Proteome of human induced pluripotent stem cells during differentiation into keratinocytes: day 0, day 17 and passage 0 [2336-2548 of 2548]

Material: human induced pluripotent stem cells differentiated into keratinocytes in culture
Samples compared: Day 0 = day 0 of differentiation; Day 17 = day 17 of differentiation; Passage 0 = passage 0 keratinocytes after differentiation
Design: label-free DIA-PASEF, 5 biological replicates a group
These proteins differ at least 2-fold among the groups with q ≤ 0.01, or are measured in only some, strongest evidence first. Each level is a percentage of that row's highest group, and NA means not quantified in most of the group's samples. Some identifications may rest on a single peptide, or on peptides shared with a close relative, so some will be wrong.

| Gene | Name | Day 0 | Day 17 | Passage 0 |
| --- | --- | --- | --- | --- |
| ARHGEF37 | Rho guanine nucleotide exchange factor 37 | 100 | 49 | 48 |
| LTBP1 | Latent-transforming growth factor beta-binding protein 1 | 43 | 100 | 93 |
| CD81 | CD81 antigen | 47 | 67 | 100 |
| PRC1 | Protein regulator of cytokinesis 1 | 100 | 40 | 56 |
| TMCO6 | Transmembrane and coiled-coil domain-containing protein 6 | 100 | 45 | 55 |
| LYPLAL1 | Lysophospholipase-like protein 1 | 46 | 100 | 83 |
| UTP3 | Something about silencing protein 10 | 100 | 47 | 70 |
| GNA14 | Guanine nucleotide-binding protein subunit alpha-14 | 62 | 100 | 46 |
| TMED9 | Transmembrane emp24 domain-containing protein 9 | 42 | 100 | 78 |
| EEF1A2 | Elongation factor 1-alpha 2 | 100 | 42 | 53 |
| PAM16 | Mitochondrial import inner membrane translocase subunit TIM16 | 100 | 49 | 61 |
| FAM133B | Protein FAM133B | 100 | 45 | 69 |
| BLOC1S5 | Biogenesis of lysosome-related organelles complex 1 subunit 5 | 41 | 100 | 55 |
| YJU2 | Splicing factor YJU2 | 100 | 52 | 45 |
| FIS1 | Mitochondrial fission 1 protein | 48 | 100 | 67 |
| PSMD10 | 26S proteasome non-ATPase regulatory subunit 10 | 44 | 55 | 100 |
| CDV3 | Protein CDV3 homolog | 35 | 37 | 100 |
| LDLR | Low-density lipoprotein receptor | 43 | 87 | 100 |
| SIPA1L3 | Signal-induced proliferation-associated 1-like protein 3 | 50 | 60 | 100 |
| RBM8A | RNA-binding protein 8A | 100 | 64 | 47 |
| HIGD2A | HIG1 domain family member 2A, mitochondrial | 100 | 65 | 43 |
| SDR39U1 | Epimerase family protein SDR39U1 | 46 | 100 | 68 |
| TSPO | Translocator protein | 33 | 100 | 71 |
| MAP3K2 | Mitogen-activated protein kinase kinase kinase 2 | 49 | 81 | 100 |
| MYH15 | Myosin-15 | 43 | 100 | 58 |
| NECTIN3 | Nectin-3 | 100 | 74 | 28 |
| KANSL3 | KAT8 regulatory NSL complex subunit 3 | 100 | 50 | 49 |
| RNASEH1 | Ribonuclease H1 | 100 | 48 | 58 |
| HSP90AB4P | Putative heat shock protein HSP 90-beta 4 | 100 | 23 | 29 |
| SP2 | Transcription factor Sp2 | 100 | 41 | 71 |
| EDIL3 | EGF-like repeat and discoidin I-like domain-containing protein 3 | 45 | 100 | 97 |
| UBE2F | NEDD8-conjugating enzyme UBE2F | 43 | 50 | 100 |
| TTC1 | Tetratricopeptide repeat protein 1 | 100 | 68 | 48 |
| ABT1 | Activator of basal transcription 1 | 100 | 49 | 71 |
| CCDC8 | Coiled-coil domain-containing protein 8 | 49 | 49 | 100 |
| FAIM | Fas apoptotic inhibitory molecule 1 | 43 | 100 | 62 |
| CSTA | Cystatin-A | 33 | 41 | 100 |
| SLC37A4 | Glucose-6-phosphate exchanger SLC37A4 | 64 | 100 | 45 |
| LRRFIP2 | Leucine-rich repeat flightless-interacting protein 2 | 48 | 80 | 100 |
| ANKRD54 | Ankyrin repeat domain-containing protein 54 | 40 | 100 | 66 |
| NAA80 | N-alpha-acetyltransferase 80 | 44 | 100 | 87 |
| ATXN1 | Ataxin-1 | 56 | 42 | 100 |
| ELAC1 | Zinc phosphodiesterase ELAC protein 1 | 43 | 75 | 100 |
| EXOSC8 | Exosome complex component RRP43 | 100 | 48 | 49 |
| VTI1A | Vesicle transport through interaction with t-SNAREs homolog 1A | 42 | 96 | 100 |
| LMF1 | Lipase maturation factor 1 | 47 | 100 | 92 |
| KDM8 | Bifunctional peptidase and arginyl-hydroxylase JMJD5 | 100 | 45 | 51 |
| EEF1B2 | Elongation factor 1-beta | 100 | 39 | 74 |
| PANK1 | Pantothenate kinase 1 | 100 | 71 | 47 |
| C8orf33 | UPF0488 protein C8orf33 | 100 | 47 | 64 |
| RNASEL | 2-5A-dependent ribonuclease | 49 | 85 | 100 |
| PTGR1 | Prostaglandin reductase 1 | 48 | 100 | 67 |
| SLC7A5 | Large neutral amino acids transporter small subunit 1 | 46 | 48 | 100 |
| LAMTOR2 | Ragulator complex protein LAMTOR2 | 48 | 100 | 83 |
| SMPD2 | Sphingomyelin phosphodiesterase 2 | 100 | 58 | 43 |
| MANBAL | Protein MANBAL | 40 | 54 | 100 |
| H2AC4/H2AC25 | Histone H2A type 1-B/E | 100 | 74 | 39 |
| RPLP2 | Large ribosomal subunit protein P2 | 100 | 42 | 45 |
| RAP1B | Ras-related protein Rap-1b | 45 | 100 | 76 |
| REEP4 | Receptor expression-enhancing protein 4 | 49 | 100 | 94 |
| MRPL10 | Large ribosomal subunit protein uL10m | 34 | 43 | 100 |
| PLAU | Urokinase-type plasminogen activator | 41 | 100 | 46 |
| Conta_crap_maxquant |  | 39 | 100 | 74 |
| TM7SF3 | Transmembrane 7 superfamily member 3 | 36 | 95 | 100 |
| COBL | Protein cordon-bleu | 100 | 96 | 48 |
| HSPE1 | 10 kDa heat shock protein, mitochondrial | 100 | 51 | 41 |
| TMEM97 | Sigma intracellular receptor 2 | 100 | 48 | 70 |
| UBN2 | Ubinuclein-2 | 100 | 49 | 78 |
| ATF7IP2 | Activating transcription factor 7-interacting protein 2 | 100 | 56 | 42 |
| SLC25A12 | Electrogenic aspartate/glutamate antiporter SLC25A12, mitochondrial | 50 | 80 | 100 |
| TUSC2 | Tumor suppressor candidate 2 | 81 | 43 | 100 |
| HMCN1 | Hemicentin-1 | 100 | 50 | 33 |
| ANKRD40 | Ankyrin repeat domain-containing protein 40 | 100 | 40 | 56 |
| SNX29 | Sorting nexin-29 | 52 | 47 | 100 |
| SMUG1 | Single-strand selective monofunctional uracil DNA glycosylase | 43 | 100 | 73 |
| COA1 | Cytochrome c oxidase assembly factor 1 homolog | 100 | 47 | 44 |
| CDH2 | Cadherin-2 | 100 | 66 | 49 |
| TIMM17A | Mitochondrial import inner membrane translocase subunit Tim17-A | 100 | 41 | 48 |
| MAD2L1 | Mitotic spindle assembly checkpoint protein MAD2A | 100 | 44 | 58 |
| CLTA | Clathrin light chain A | 93 | 100 | 32 |
| CEPT1 | Choline/ethanolaminephosphotransferase 1 | 49 | 100 | 90 |
| PBX2 | Pre-B-cell leukemia transcription factor 2 | 33 | 100 | 70 |
| EXOSC6 | Exosome complex component MTR3 | 100 | 49 | 57 |
| ST7 | Suppressor of tumorigenicity 7 protein | 36 | 91 | 100 |
| TEAD3 | Transcriptional enhancer factor TEF-5 | 50 | 100 | 83 |
| DENND5A | DENN domain-containing protein 5A | 100 | 46 | 44 |
| FBXO2 | F-box only protein 2 | 43 | 45 | 100 |
| RBMX2 | RNA-binding motif protein, X-linked 2 | 100 | 52 | 40 |
| MSN | Moesin | 79 | 49 | 100 |
| SDC1 | Syndecan-1 | 48 | 90 | 100 |
| MFSD9 | Major facilitator superfamily domain-containing protein 9 | 43 | 100 | 62 |
| PDCD10 | Programmed cell death protein 10 | 48 | 100 | 68 |
| OAT | Ornithine aminotransferase, mitochondrial | 48 | 100 | 52 |
| CHMP4B | Charged multivesicular body protein 4b | 49 | 100 | 62 |
| ASF1A | Histone chaperone ASF1A | 100 | 43 | 71 |
| MTSS2 | Protein MTSS 2 | 47 | 57 | 100 |
| NCAPH2 | Condensin-2 complex subunit H2 | 100 | 41 | 39 |
| ACAD11 | Acyl-CoA dehydrogenase family member 11 | 100 | 49 | 74 |
| PHF21A | PHD finger protein 21A | 58 | 48 | 100 |
| GAB2 | GRB2-associated-binding protein 2 | 49 | 100 | 94 |
| SLC30A5 | Proton-coupled zinc antiporter SLC30A5 | 45 | 90 | 100 |
| DDB2 | DNA damage-binding protein 2 | 72 | 48 | 100 |
| WDR77 | Methylosome protein WDR77 | 100 | 52 | 47 |
| PTRH1 | Peptidyl-tRNA hydrolase | 49 | 83 | 100 |
| NUCB1 | Nucleobindin-1 | 43 | 100 | 55 |
| SYNGR1 | Synaptogyrin-1 | 49 | 100 | 44 |
| MAP3K5 | Mitogen-activated protein kinase kinase kinase 5 | 100 | 53 | 49 |
| TMEM184C | Transmembrane protein 184C | 40 | 100 | 75 |
| GALNT5 | Polypeptide N-acetylgalactosaminyltransferase 5 | 100 | 32 | 47 |
| TXNDC16 | Thioredoxin domain-containing protein 16 | 100 | 60 | 45 |
| PPIP5K1 | Inositol hexakisphosphate and diphosphoinositol-pentakisphosphate kinase 1 | 50 | 71 | 100 |
| PCNA | Proliferating cell nuclear antigen | 100 | 48 | 47 |
| NUS1 | Dehydrodolichyl diphosphate synthase complex subunit NUS1 | 100 | 46 | 46 |
| RPS28 | Small ribosomal subunit protein eS28 | 100 | 69 | 44 |
| TXNDC12 | Thioredoxin domain-containing protein 12 | 100 | 97 | 41 |
| SCD | Stearoyl-CoA desaturase | 100 | 45 | 81 |
| EPHX2 | Bifunctional epoxide hydrolase 2 | 64 | 48 | 100 |
| SARNP | SAP domain-containing ribonucleoprotein | 100 | 48 | 58 |
| SUMO2 | Small ubiquitin-related modifier 2 | 100 | 64 | 48 |
| SLAIN2 | SLAIN motif-containing protein 2 | 49 | 53 | 100 |
| RANBP1 | Ran-specific GTPase-activating protein | 100 | 48 | 69 |
| TOR1B | Torsin-1B | 49 | 100 | 80 |
| DNAJC19 | Mitochondrial import inner membrane translocase subunit TIM14 | 100 | 49 | 51 |
| SLC2A10 | Solute carrier family 2, facilitated glucose transporter member 10 | 43 | 100 | 74 |
| COL12A1 | Collagen alpha-1(XII) chain | 35 | 100 | 85 |
| EMC7 | Endoplasmic reticulum membrane protein complex subunit 7 | 72 | 100 | 49 |
| UBXN2B | UBX domain-containing protein 2B | 100 | 49 | 94 |
| ARPC4 | Actin-related protein 2/3 complex subunit 4 | 43 | 100 | 93 |
| TTYH3 | Protein tweety homolog 3 | 44 | 100 | 75 |
| FAM241B | Protein FAM241B | 100 | 57 | 40 |
| WDR19 | WD repeat-containing protein 19 | 100 | 49 | 67 |
| UNC93B1 | Protein unc-93 homolog B1 | 47 | 87 | 100 |
| GRPEL1 | GrpE protein homolog 1, mitochondrial | 100 | 90 | 49 |
| ETNK1 | Ethanolamine kinase 1 | 100 | 55 | 48 |
| LASP1 | LIM and SH3 domain protein 1 | 47 | 100 | 84 |
| EXOG | Nuclease EXOG, mitochondrial | 100 | 49 | 94 |
| METTL5 | rRNA N(6)-adenosine-methyltransferase METTL5 | 100 | 45 | 53 |
| UBA52 | Ubiquitin-ribosomal protein eL40 fusion protein | 100 | 48 | 80 |
| H2AZ1/H2AZ2 | Histone H2A.Z | 100 | 74 | 41 |
| GTPBP8 | GTP-binding protein 8 | 100 | 59 | 49 |
| SCO1 | Protein SCO1 homolog, mitochondrial | 100 | 86 | 30 |
| ARHGAP23 | Rho GTPase-activating protein 23 | 47 | 100 | 59 |
| SMAP1 | Stromal membrane-associated protein 1 | 100 | 75 | 50 |
| SPPL2A | Signal peptide peptidase-like 2A | 47 | 100 | 69 |
| SAP30BP | SAP30-binding protein | 100 | 66 | 48 |
| STX2 | Syntaxin-2 | 100 | 81 | 48 |
| ARF5 | ADP-ribosylation factor 5 | 50 | 100 | 58 |
| SDE2 | Splicing regulator SDE2 | 100 | 41 | 60 |
| SYNE1 | Nesprin-1 | 59 | 42 | 100 |
| SYPL1 | Synaptophysin-like protein 1 | 48 | 100 | 69 |
| CD55 | Complement decay-accelerating factor | 45 | 100 | 49 |
| RNASEH2C | Ribonuclease H2 subunit C | 100 | 49 | 47 |
| PHF1 | PHD finger protein 1 | 46 | 100 | 72 |
| ADCY6 | Adenylate cyclase type 6 | 42 | 96 | 100 |
| PRAF2 | PRA1 family protein 2 | 41 | 100 | 49 |
| IRS1 | Insulin receptor substrate 1 | 52 | 46 | 100 |
| TIMM13 | Mitochondrial import inner membrane translocase subunit Tim13 | 100 | 50 | 47 |
| CEP135 | Centrosomal protein of 135 kDa | 100 | 50 | 73 |
| LITAF | Lipopolysaccharide-induced tumor necrosis factor-alpha factor | 88 | 44 | 100 |
| SLC35A3 | UDP-N-acetylglucosamine transporter | 46 | 100 | 99 |
| SERAC1 | Protein SERAC1 | 61 | 100 | 45 |
| RND3 | Rho-related GTP-binding protein RhoE | 49 | 100 | 83 |
| ZNF148 | Zinc finger protein 148 | 48 | 97 | 100 |
| DAD1 | Dolichyl-diphosphooligosaccharide--protein glycosyltransferase subunit DAD1 | 42 | 100 | 63 |
| NHEJ1 | Non-homologous end-joining factor 1 | 100 | 48 | 45 |
| NLRP7 | NACHT, LRR and PYD domains-containing protein 7 | 100 | 48 | 46 |
| PTMA | Prothymosin alpha | 100 | 94 | 49 |
| PNPLA8 | Calcium-independent phospholipase A2-gamma | 41 | 100 | 71 |
| ATP6V1G1 | V-type proton ATPase subunit G 1 | 62 | 100 | 50 |
| PLD1 | Phospholipase D1 | 48 | 62 | 100 |
| PIGU | GPI-anchor transamidase component PIGU | 79 | 100 | 47 |
| GLMP | Glycosylated lysosomal membrane protein | 46 | 100 | 72 |
| NSMCE2 | E3 SUMO-protein ligase NSE2 | 100 | 48 | 85 |
| SERPINB3 | Serpin B3 | 100 | 46 | 73 |
| MINDY2 | Ubiquitin carboxyl-terminal hydrolase MINDY-2 | 50 | 100 | 58 |
| TMED5 | Transmembrane emp24 domain-containing protein 5 | 48 | 100 | 84 |
| MTRR | Methionine synthase reductase | 100 | 49 | 58 |
| ZC3H8 | Zinc finger CCCH domain-containing protein 8 | 100 | 48 | 78 |
| PCDH7 | Protocadherin-7 | 40 | 45 | 100 |
| WIPI2 | WD repeat domain phosphoinositide-interacting protein 2 | 49 | 49 | 100 |
| PPP4R3B | Serine/threonine-protein phosphatase 4 regulatory subunit 3B | 100 | 46 | 54 |
| KLF13 | Krueppel-like factor 13 | 51 | 47 | 100 |
| JPT2 | Jupiter microtubule associated homolog 2 | 100 | 49 | 51 |
| MAP1LC3A | Microtubule-associated protein 1 light chain 3 alpha | 49 | 76 | 100 |
| AGTRAP | Type-1 angiotensin II receptor-associated protein | 50 | 85 | 100 |
| CHMP6 | Charged multivesicular body protein 6 | 67 | 100 | 48 |
| SRGAP3 | SLIT-ROBO Rho GTPase-activating protein 3 | 46 | 100 | 62 |
| CCDC198 | Factor associated with metabolism and energy | 50 | 62 | 100 |
| SLC38A7 | Sodium-coupled neutral amino acid transporter 7 | 66 | 100 | 50 |
| PCLO | Protein piccolo | 43 | 94 | 100 |
| YWHAQ | 14-3-3 protein theta | 49 | 100 | 65 |
| C5orf52 | Uncharacterized protein C5orf52 | 100 | 58 | 49 |
| CDA | Cytidine deaminase | 54 | 100 | 45 |
| TENT4B | Terminal nucleotidyltransferase 4B | 100 | 44 | 76 |
| RBBP8 | DNA endonuclease RBBP8 | 80 | 42 | 100 |
| NCSTN | Nicastrin | 69 | 100 | 48 |
| RAB11A | Ras-related protein Rab-11A | 63 | 100 | 45 |
| MSI2 | RNA-binding protein Musashi homolog 2 | 100 | 52 | 45 |
| PSMB6 | Proteasome subunit beta type-6 | 77 | 100 | 48 |
| LSM8 | U6 snRNA-associated Sm-like protein LSm8 | 55 | 100 | 46 |
| PHPT1 | 14 kDa phosphohistidine phosphatase | 46 | 73 | 100 |
| CDC42EP3 | Cdc42 effector protein 3 | 52 | 47 | 100 |
| TSEN15 | tRNA-splicing endonuclease subunit Sen15 | 80 | 47 | 100 |
| CLIC1 | Chloride intracellular channel protein 1 | 46 | 100 | 87 |
| TMEM9B | Transmembrane protein 9B | 45 | 68 | 100 |
| PNPO | Pyridoxine-5'-phosphate oxidase | 50 | 100 | 86 |
| LOXL2 | Lysyl oxidase homolog 2 | 100 | 94 | 49 |
| CASTOR1 | Cytosolic arginine sensor for mTORC1 subunit 1 | 50 | 100 | 72 |
| ALG9 | Alpha-1,2-mannosyltransferase ALG9 | 49 | 100 | 71 |
| FAU | Ubiquitin-like FUBI-ribosomal protein eS30 fusion protein | 100 | 50 | 65 |
| MEF2D | Myocyte-specific enhancer factor 2D | 47 | 66 | 100 |
| PRB3 | Basic salivary proline-rich protein 3 | 100 | 56 | 50 |
| AKAP6 | A-kinase anchor protein 6 | 100 | 50 | 65 |